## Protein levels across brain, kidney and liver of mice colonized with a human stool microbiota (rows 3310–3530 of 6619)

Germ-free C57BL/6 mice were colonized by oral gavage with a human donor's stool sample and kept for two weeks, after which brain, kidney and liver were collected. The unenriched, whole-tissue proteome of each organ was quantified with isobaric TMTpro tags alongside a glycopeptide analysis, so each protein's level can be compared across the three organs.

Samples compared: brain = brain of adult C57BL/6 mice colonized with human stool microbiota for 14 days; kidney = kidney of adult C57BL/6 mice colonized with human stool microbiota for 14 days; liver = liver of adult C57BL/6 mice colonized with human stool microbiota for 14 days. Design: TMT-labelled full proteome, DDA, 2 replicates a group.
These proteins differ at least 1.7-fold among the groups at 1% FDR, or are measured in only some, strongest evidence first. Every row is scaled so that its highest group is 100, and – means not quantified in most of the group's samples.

Vdac1 (Non-selective voltage-gated ion channel VDAC1): brain = 99, kidney = 100, liver = 36
Cox16 (Cytochrome c oxidase assembly protein COX16 homolog, mitochondrial): brain = 36, kidney = 100, liver = 96
Ablim1 (Actin-binding LIM protein 1): brain = 100, kidney = 60, liver = 36
Pip4k2c (Phosphatidylinositol 5-phosphate 4-kinase type-2 gamma): brain = 98, kidney = 100, liver = 36
Snx30 (Sorting nexin-30): brain = 100, kidney = 43, liver = 36
Grin3a (Glutamate receptor ionotropic, NMDA 3A): brain = 100, kidney = 33, liver = 40
Rab31 (Ras-related protein Rab-31): brain = 100, kidney = 37, liver = 36
Rps6ka2 (Ribosomal protein S6 kinase alpha-2): brain = 100, kidney = 35, liver = 38
Rp2 (Protein XRP2): brain = 100, kidney = 53, liver = 31
Slc4a1 (Band 3 anion transport protein): brain = 27, kidney = 100, liver = 66
Dctn1 (Dynactin subunit 1): brain = 100, kidney = 51, liver = 36
Eef2kmt (Protein-lysine N-methyltransferase EEF2KMT): brain = 36, kidney = 100, liver = 77
Kcnd1 (A-type voltage-gated potassium channel KCND1): brain = 100, kidney = 35, liver = 36
Mlkl (Mixed lineage kinase domain-like protein): brain = 36, kidney = 91, liver = 100
Naalad2 (N-acetylated-alpha-linked acidic dipeptidase 2): brain = 36, kidney = 100, liver = 76
Pip5k1b (Phosphatidylinositol 4-phosphate 5-kinase type-1 beta): brain = 100, kidney = 40, liver = 34
Mlycd (Malonyl-CoA decarboxylase, mitochondrial): brain = 33, kidney = 84, liver = 100
Ptpra (Receptor-type tyrosine-protein phosphatase alpha): brain = 100, kidney = 47, liver = 33
Lmod1 (Leiomodin-1): brain = 43, kidney = 100, liver = 36
Ttf2 (Transcription termination factor 2): brain = 36, kidney = 100, liver = 63
Gria3 (Glutamate receptor 3): brain = 100, kidney = 23, liver = 25
Slc44a2 (Choline transporter-like protein 2): brain = 100, kidney = 76, liver = 33
Prkg2 (cGMP-dependent protein kinase 2): brain = 100, kidney = 36, liver = 44
Ppp2r2b (Serine/threonine-protein phosphatase 2A 55 kDa regulatory subunit B beta isoform): brain = 100, kidney = 36, liver = 38
Lpcat3 (Lysophospholipid acyltransferase 5): brain = 35, kidney = 100, liver = 100
Pcdh8 (Protocadherin-8): brain = 100, kidney = 35, liver = 34
Chst7 (Carbohydrate sulfotransferase 7): brain = 36, kidney = 100, liver = 47
Ppp2ca (Serine/threonine-protein phosphatase 2A catalytic subunit alpha isoform): brain = 100, kidney = 36, liver = 39
Dnm1l (Dynamin-1-like protein): brain = 100, kidney = 38, liver = 37
Actl6b (Actin-like protein 6B): brain = 100, kidney = 37, liver = 38
Eml1 (Echinoderm microtubule-associated protein-like 1): brain = 100, kidney = 38, liver = 37
Pcdhga6 (Protocadherin gamma A6): brain = 100, kidney = 32, liver = 35
Nid2 (Nidogen-2): brain = 36, kidney = 100, liver = 41
Cdc42ep4 (Cdc42 effector protein 4): brain = 100, kidney = 36, liver = 43
Tpp2 (Tripeptidyl-peptidase 2): brain = 77, kidney = 36, liver = 100
Nhlrc3 (NHL repeat-containing protein 3): brain = 31, kidney = 100, liver = 71
Agap3 (Arf-GAP with GTPase, ANK repeat and PH domain-containing protein 3): brain = 100, kidney = 35, liver = 37
Arl3 (ADP-ribosylation factor-like protein 3): brain = 100, kidney = 62, liver = 36
Mtx3 (Metaxin): brain = 100, kidney = 36, liver = 68
Ppp1r14a (Protein phosphatase 1 regulatory subunit 14A): brain = 100, kidney = 39, liver = 37
Lss (Lanosterol synthase): brain = 31, kidney = 38, liver = 100
Lrch4 (Leucine-rich repeat and calponin homology domain-containing protein 4): brain = 36, kidney = 100, liver = 43
Wfs1 (Wolframin): brain = 100, kidney = 38, liver = 37
Gsr (Glutathione reductase, mitochondrial): brain = 36, kidney = 100, liver = 65
P03987 (Ig gamma-3 chain C region): brain = 31, kidney = 100, liver = 79
Fam110b (Protein FAM110B): brain = 100, kidney = 35, liver = 39
Znrf1 (E3 ubiquitin-protein ligase ZNRF1): brain = 100, kidney = 36, liver = 65
Derl3 (Derlin-3): brain = 33, kidney = 28, liver = 100
Pi16 (Peptidase inhibitor 16): brain = 33, kidney = 100, liver = 35
Dctn2 (Dynactin subunit 2): brain = 100, kidney = 52, liver = 36
Cryab (Alpha-crystallin B chain): brain = 76, kidney = 100, liver = 36
Khdrbs3 (KH domain-containing, RNA-binding, signal transduction-associated protein 3): brain = 100, kidney = 43, liver = 37
Cdk17 (Cyclin-dependent kinase 17): brain = 100, kidney = 37, liver = 43
Ahnak (AHNAK nucleoprotein (desmoyokin)): brain = 36, kidney = 100, liver = 47
Sh3yl1 (SH3 domain-containing YSC84-like protein 1): brain = 46, kidney = 100, liver = 36
Rac1 (Ras-related C3 botulinum toxin substrate 1): brain = 100, kidney = 45, liver = 37
Mapk8 (Mitogen-activated protein kinase 8): brain = 100, kidney = 36, liver = 48
Lactb (Serine beta-lactamase-like protein LACTB, mitochondrial): brain = 36, kidney = 100, liver = 92
Ercc6l2 (DNA excision repair protein ERCC-6-like 2): brain = 100, kidney = 31, liver = 34
Tulp3 (Tubby-related protein 3): brain = 58, kidney = 100, liver = 36
Rps3a (Small ribosomal subunit protein eS1): brain = 36, kidney = 56, liver = 100
Reep1 (Receptor expression-enhancing protein 1): brain = 100, kidney = 35, liver = 31
Cyth1 (Cytohesin-1): brain = 100, kidney = 43, liver = 37
Ash1l (Histone-lysine N-methyltransferase ASH1L): brain = 31, kidney = 53, liver = 100
Hmox1 (Heme oxygenase 1): brain = 37, kidney = 100, liver = 94
Plekhf2 (Pleckstrin homology domain-containing family F member 2): brain = 33, kidney = 100, liver = 54
Pex10 (Peroxisome biogenesis factor 10): brain = 37, kidney = 100, liver = 84
Mylk (Myosin light chain kinase, smooth muscle): brain = 37, kidney = 100, liver = 48
Atp1a4 (Sodium/potassium-transporting ATPase subunit alpha-4): brain = 100, kidney = 83, liver = 33
Cldn19 (Claudin-19): brain = 36, kidney = 100, liver = 42
Cisd3 (CDGSH iron-sulfur domain-containing protein 3, mitochondrial): brain = 36, kidney = 100, liver = 69
Dnajb11 (DnaJ homolog subfamily B member 11): brain = 36, kidney = 50, liver = 100
Pcdhga11 (Protocadherin gamma A11): brain = 100, kidney = 32, liver = 33
Slc16a2 (Monocarboxylate transporter 8): brain = 34, kidney = 100, liver = 64
Sulf1 (Extracellular sulfatase Sulf-1): brain = 100, kidney = 37, liver = 48
Tram1 (Translocating chain-associated membrane protein 1): brain = 32, kidney = 50, liver = 100
Ttc3 (E3 ubiquitin-protein ligase TTC3): brain = 100, kidney = 36, liver = 53
Thra (Thyroid hormone receptor alpha): brain = 100, kidney = 32, liver = 36
Gan (Gigaxonin): brain = 100, kidney = 45, liver = 37
Tmem163 (Transmembrane protein 163): brain = 100, kidney = 43, liver = 37
Fas (Tumor necrosis factor receptor superfamily member 6): brain = 27, kidney = 45, liver = 100
Rplp0 (Large ribosomal subunit protein uL10): brain = 37, kidney = 77, liver = 100
Znf185 (Zinc finger protein 185): brain = 37, kidney = 100, liver = 40
Ppp1r17 (Protein phosphatase 1 regulatory subunit 17): brain = 100, kidney = 36, liver = 61
Rnf112 (RING finger protein 112): brain = 100, kidney = 37, liver = 52
Vnn3 (Vascular non-inflammatory molecule 3): brain = 52, kidney = 34, liver = 100
Mif4gd (MIF4G domain-containing protein): brain = 37, kidney = 49, liver = 100
Sycn (Syncollin): brain = 21, kidney = 28, liver = 100
Braf (Serine/threonine-protein kinase B-raf): brain = 100, kidney = 37, liver = 68
Rassf6 (Ras association domain-containing protein 6): brain = 36, kidney = 89, liver = 100
Faah (Fatty-acid amide hydrolase 1): brain = 32, kidney = 39, liver = 100
Afg3l1 (Mitochondrial inner membrane m-AAA protease component AFG3L1): brain = 37, kidney = 100, liver = 83
Bspry (B box and SPRY domain-containing protein): brain = 36, kidney = 100, liver = 47
Postn (Periostin): brain = 37, kidney = 100, liver = 62
Hspd1 (60 kDa heat shock protein, mitochondrial): brain = 37, kidney = 100, liver = 88
Chn2 (Beta-chimaerin): brain = 100, kidney = 37, liver = 45
F11r (Junctional adhesion molecule A): brain = 37, kidney = 100, liver = 75
Aldh3b1 (Aldehyde dehydrogenase family 3 member B1): brain = 100, kidney = 46, liver = 34
Erlin2 (Erlin-2): brain = 49, kidney = 100, liver = 37
Abca1 (Phospholipid-transporting ATPase ABCA1): brain = 63, kidney = 37, liver = 100
Urod (Uroporphyrinogen decarboxylase): brain = 36, kidney = 56, liver = 100
Fbln1 (Fibulin-1): brain = 37, kidney = 100, liver = 77
Shc2 (SHC-transforming protein 2): brain = 100, kidney = 33, liver = 45
Ada (Adenosine deaminase): brain = 37, kidney = 70, liver = 100
Prrc1 (Protein PRRC1): brain = 37, kidney = 71, liver = 100
Pecam1 (Platelet endothelial cell adhesion molecule): brain = 37, kidney = 100, liver = 60
Acot8 (Acyl-coenzyme A thioesterase 8): brain = 37, kidney = 100, liver = 65
Mical3 ([F-actin]-monooxygenase MICAL3): brain = 100, kidney = 37, liver = 42
Lyplal1 (Lysophospholipase-like protein 1): brain = 37, kidney = 100, liver = 72
Insyn2a (Inhibitory synaptic factor 2A): brain = 76, kidney = 100, liver = 37
Mtus2 (Microtubule-associated tumor suppressor candidate 2 homolog): brain = 100, kidney = 37, liver = 43
Ar (Androgen receptor): brain = 37, kidney = 100, liver = 41
Ppp1r7 (Protein phosphatase 1 regulatory subunit 7): brain = 100, kidney = 37, liver = 44
Dusp16 (Dual-specificity phosphatase 16): brain = 37, kidney = 100, liver = 67
Tacc1 (Transforming acidic coiled-coil-containing protein 1): brain = 100, kidney = 44, liver = 37
Tead1 (Transcriptional enhancer factor TEF-1): brain = 37, kidney = 100, liver = 42
Fn3k (Fructosamine-3-kinase): brain = 100, kidney = 48, liver = 37
Man2b1 (Lysosomal alpha-mannosidase): brain = 37, kidney = 78, liver = 100
Slc25a35 (Solute carrier family 25 member 35): brain = 43, kidney = 100, liver = 37
Rps10 (Small ribosomal subunit protein eS10): brain = 37, kidney = 56, liver = 100
Cpm (Carboxypeptidase M): brain = 100, kidney = 92, liver = 32
Tmem51 (Transmembrane protein 51): brain = 100, kidney = 85, liver = 36
Ppp1r2 (Protein phosphatase inhibitor 2): brain = 100, kidney = 42, liver = 37
Dnph1 (5-hydroxymethyl-dUMP N-hydrolase): brain = 37, kidney = 100, liver = 47
Jakmip2 (Janus kinase and microtubule-interacting protein 2): brain = 100, kidney = 37, liver = 43
Mrs2 (Magnesium transporter MRS2 homolog, mitochondrial): brain = 100, kidney = 76, liver = 35
Ldlr (Low-density lipoprotein receptor): brain = 37, kidney = 40, liver = 100
Idh3g (Isocitrate dehydrogenase [NAD] subunit gamma 1, mitochondrial): brain = 100, kidney = 89, liver = 37
Slc25a16 (Solute carrier family 25 member 16): brain = 37, kidney = 100, liver = 77
Lbr (Delta(14)-sterol reductase LBR): brain = 37, kidney = 100, liver = 56
Dennd4b (DENN domain-containing protein 4B): brain = 100, kidney = 37, liver = 43
Kcnq3 (Potassium voltage-gated channel subfamily KQT member 3): brain = 100, kidney = 66, liver = 37
Prxl2c (Peroxiredoxin-like 2C): brain = 37, kidney = 71, liver = 100
Dock9 (Dedicator of cytokinesis protein 9): brain = 100, kidney = 65, liver = 37
Ambp (Protein AMBP): brain = 31, kidney = 88, liver = 100
Kcnj16 (Inward rectifier potassium channel 16): brain = 39, kidney = 100, liver = 37
Btf3 (Transcription factor BTF3): brain = 36, kidney = 68, liver = 100
Ppcs (Phosphopantothenate--cysteine ligase): brain = 37, kidney = 100, liver = 94
Zer1 (Protein zer-1 homolog): brain = 100, kidney = 37, liver = 43
Flna (Filamin-A): brain = 37, kidney = 100, liver = 41
Tia1 (Cytotoxic granule associated RNA binding protein TIA1): brain = 100, kidney = 42, liver = 37
Gprin2 (G protein-regulated inducer of neurite outgrowth 2): brain = 100, kidney = 37, liver = 53
Slc17a6 (Vesicular glutamate transporter 2): brain = 100, kidney = 37, liver = 38
Fam169b (Protein FAM169B): brain = 36, kidney = 56, liver = 100
Matk (Megakaryocyte-associated tyrosine-protein kinase): brain = 100, kidney = 37, liver = 40
C9 (Complement component C9): brain = 33, kidney = 98, liver = 100
Epm2a (Laforin): brain = 100, kidney = 37, liver = 49
Camlg (Guided entry of tail-anchored proteins factor CAMLG): brain = 100, kidney = 44, liver = 37
Nme6 (Nucleoside diphosphate kinase 6): brain = 37, kidney = 66, liver = 100
Arnt (Aryl hydrocarbon receptor nuclear translocator): brain = 37, kidney = 69, liver = 100
Tollip (Toll-interacting protein): brain = 100, kidney = 37, liver = 47
Ptk2b (Protein-tyrosine kinase 2-beta): brain = 100, kidney = 37, liver = 33
Podn (Podocan): brain = 37, kidney = 100, liver = 67
Tph2 (Tryptophan 5-hydroxylase 2): brain = 100, kidney = 36, liver = 36
Syt4 (Synaptotagmin-4): brain = 100, kidney = 34, liver = 35
Mapk3 (Mitogen-activated protein kinase 3): brain = 100, kidney = 41, liver = 37
Ahnak2 (AHNAK nucleoprotein 2): brain = 100, kidney = 36, liver = 35
Q99KU6 (Bombesin receptor-activated protein C6orf89 homolog): brain = 37, kidney = 84, liver = 100
Fitm2 (Acyl-coenzyme A diphosphatase FITM2): brain = 37, kidney = 69, liver = 100
Kiaa0232 (Uncharacterized protein KIAA0232): brain = 100, kidney = 55, liver = 37
Exoc6b (Exocyst complex component 6B): brain = 100, kidney = 56, liver = 37
Galk2 (N-acetylgalactosamine kinase): brain = 37, kidney = 100, liver = 71
Arrdc1 (Arrestin domain-containing protein 1): brain = 52, kidney = 100, liver = 37
Pgap6 (Post-GPI attachment to proteins factor 6): brain = 38, kidney = 100, liver = 38
Akap1 (A-kinase anchor protein 1, mitochondrial): brain = 37, kidney = 80, liver = 100
Tat (Tyrosine aminotransferase): brain = 32, kidney = 34, liver = 100
Pth1r (Parathyroid hormone/parathyroid hormone-related peptide receptor): brain = 37, kidney = 100, liver = 43
Cirbp (Cold-inducible RNA-binding protein): brain = 100, kidney = 39, liver = 29
Lrrc3 (Leucine-rich repeat-containing protein 3): brain = 35, kidney = 29, liver = 100
Prorsd1 (Prolyl-tRNA synthetase associated domain-containing protein 1): brain = 37, kidney = 74, liver = 100
Fam89b (Leucine repeat adapter protein 25): brain = 100, kidney = 53, liver = 36
Dpt (Dermatopontin): brain = 36, kidney = 100, liver = 63
Pmm2 (Phosphomannomutase 2): brain = 37, kidney = 55, liver = 100
Paqr7 (Membrane progestin receptor alpha): brain = 37, kidney = 74, liver = 100
Tnik (Traf2 and NCK-interacting protein kinase): brain = 100, kidney = 35, liver = 36
Ripk1 (Receptor-interacting serine/threonine-protein kinase 1): brain = 37, kidney = 79, liver = 100
Ranbp6 (Ran-binding protein 6): brain = 100, kidney = 32, liver = 34
Jam2 (Junctional adhesion molecule B): brain = 100, kidney = 40, liver = 36
Srr (Serine racemase): brain = 100, kidney = 37, liver = 49
Q8C3W1 (Uncharacterized protein C1orf198 homolog): brain = 100, kidney = 41, liver = 38
Mindy3 (Ubiquitin carboxyl-terminal hydrolase MINDY-3): brain = 37, kidney = 77, liver = 100
Znf280c (Zinc finger protein 280C): brain = 100, kidney = 42, liver = 38
Plxdc1 (Plexin domain-containing protein 1): brain = 100, kidney = 37, liver = 58
Ehbp1l1 (EH domain-binding protein 1-like protein 1): brain = 29, kidney = 36, liver = 100
Pmvk (Phosphomevalonate kinase): brain = 47, kidney = 35, liver = 100
Matn4 (Matrilin-4): brain = 100, kidney = 40, liver = 37
Dbi (Acyl-CoA-binding protein): brain = 35, kidney = 51, liver = 100
Ccdc90b (Coiled-coil domain-containing protein 90B, mitochondrial): brain = 38, kidney = 100, liver = 38
Nmnat3 (Nicotinamide/nicotinic acid mononucleotide adenylyltransferase 3): brain = 37, kidney = 100, liver = 64
Ppp2r5c (Serine/threonine-protein phosphatase 2A 56 kDa regulatory subunit gamma isoform): brain = 100, kidney = 39, liver = 38
Tmem119 (Transmembrane protein 119): brain = 100, kidney = 96, liver = 33
Tpm2 (Tropomyosin beta chain): brain = 37, kidney = 100, liver = 39
Grn (Progranulin): brain = 37, kidney = 71, liver = 100
Csmd2 (CUB and Sushi multiple domains 2): brain = 100, kidney = 38, liver = 44
Tmem132d (Transmembrane protein 132D): brain = 100, kidney = 38, liver = 44
Gsta4 (Glutathione S-transferase A4): brain = 51, kidney = 37, liver = 100
Wdr74 (WD repeat-containing protein 74): brain = 37, kidney = 100, liver = 60
Trp53i11 (Tumor protein p53-inducible protein 11): brain = 100, kidney = 37, liver = 37
Ufl1 (E3 UFM1-protein ligase 1): brain = 37, kidney = 51, liver = 100
Mast1 (Microtubule-associated serine/threonine-protein kinase 1): brain = 100, kidney = 37, liver = 55
Gna11 (Guanine nucleotide-binding protein subunit alpha-11): brain = 100, kidney = 55, liver = 37
Manba (Beta-mannosidase): brain = 38, kidney = 100, liver = 94
Sntb2 (Beta-2-syntrophin): brain = 38, kidney = 100, liver = 44
Ppp1r13b (Apoptosis-stimulating of p53 protein 1): brain = 100, kidney = 41, liver = 38
Mark2 (Serine/threonine-protein kinase MARK2): brain = 100, kidney = 52, liver = 37
Ralgapa1 (Ral GTPase-activating protein subunit alpha-1): brain = 100, kidney = 58, liver = 37
Sypl1 (Synaptophysin-like protein 1): brain = 32, kidney = 100, liver = 34
Nsmf (NMDA receptor synaptonuclear signaling and neuronal migration factor): brain = 100, kidney = 37, liver = 40
Srprb (Signal recognition particle receptor subunit beta): brain = 37, kidney = 50, liver = 100
Ecm1 (Extracellular matrix protein 1): brain = 37, kidney = 73, liver = 100
Dgat2 (Diacylglycerol O-acyltransferase 2): brain = 36, kidney = 56, liver = 100
Ptpa (Serine/threonine-protein phosphatase 2A activator): brain = 100, kidney = 46, liver = 38
Smpd2 (Sphingomyelin phosphodiesterase 2): brain = 37, kidney = 100, liver = 53
Cabin1 (Calcineurin-binding protein 1): brain = 38, kidney = 41, liver = 100
Tecpr1 (Tectonin beta-propeller repeat-containing protein 1): brain = 100, kidney = 38, liver = 39
Pcgf2 (Polycomb group RING finger protein 2): brain = 100, kidney = 68, liver = 37
Plxnc1 (Plexin-C1): brain = 100, kidney = 37, liver = 68
Tnc (Tenascin): brain = 100, kidney = 43, liver = 38
Rpl27 (Large ribosomal subunit protein eL27): brain = 37, kidney = 55, liver = 100
Ano8 (Anoctamin-8): brain = 100, kidney = 38, liver = 41
Mcee (Methylmalonyl-CoA epimerase, mitochondrial): brain = 38, kidney = 100, liver = 94